## Polar leaf metabolites of Brassica nigra after methyl jasmonate spraying, Pieris brassicae caterpillar feeding, or both

Four-week-old black mustard plants were sprayed with methyl jasmonate (MeJA) or a mock solution, and some were then exposed to feeding by cabbage white (Pieris brassicae) caterpillars for five days. MeJA is a plant hormone of the jasmonate pathway that is often used to imitate herbivore attack and switch on defences. Leaves were flash-frozen, extracted, derivatized and analysed by gas chromatography time-of-flight mass spectrometry, which mainly captures sugars, sugar alcohols, organic acids and amino acids.

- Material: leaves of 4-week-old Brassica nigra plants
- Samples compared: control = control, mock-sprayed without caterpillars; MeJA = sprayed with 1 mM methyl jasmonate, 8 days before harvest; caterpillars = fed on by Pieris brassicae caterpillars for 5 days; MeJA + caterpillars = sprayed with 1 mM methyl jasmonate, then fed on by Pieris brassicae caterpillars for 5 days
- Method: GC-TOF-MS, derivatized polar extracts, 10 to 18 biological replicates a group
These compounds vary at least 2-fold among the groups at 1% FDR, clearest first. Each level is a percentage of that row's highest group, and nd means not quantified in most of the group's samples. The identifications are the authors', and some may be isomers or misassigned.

| molecule | control | MeJA | caterpillars | MeJA + caterpillars |
| --- | --- | --- | --- | --- |
| Sorbitol | 87 | 25 | 100 | 79 |
| Mannitol | 87 | 30 | 100 | 83 |
| Glucaric acid | 34 | 60 | 81 | 100 |
| Galactose | 92 | 33 | 100 | 84 |
| Maltotriose | 23 | 64 | 40 | 100 |
| Glucose | 92 | 36 | 100 | 85 |
| Rhamnose | 32 | 31 | 69 | 100 |
| Fructose | 100 | 31 | 51 | 38 |
| Gluconic acid | 45 | 56 | 94 | 100 |
| Isocitric acid | 24 | 79 | 82 | 100 |
| Citric acid | 27 | 84 | 85 | 100 |
| Sorbose | 100 | 43 | 66 | 47 |
| Succinic acid | 79 | 100 | 52 | 42 |
| Phenylalanine | 100 | 79 | 35 | 38 |
| Glyceric acid | 65 | 100 | 36 | 38 |
| Fumaric acid | 100 | 53 | 72 | 50 |

Citric and isocitric acid are lowest in untreated leaves and highest when caterpillars fed on MeJA-treated plants, in line with a rise in tricarboxylic acids under both treatments; other TCA-cycle acids such as succinic and fumaric acid do not follow this pattern. Phenylalanine is lowest in both caterpillar-fed groups, while hexoses such as glucose, galactose and fructose and sugar alcohols such as sorbitol and mannitol are lowest in leaves sprayed with MeJA alone. Leaves from different developmental stages respond differently to these treatments, and this profile does not separate them.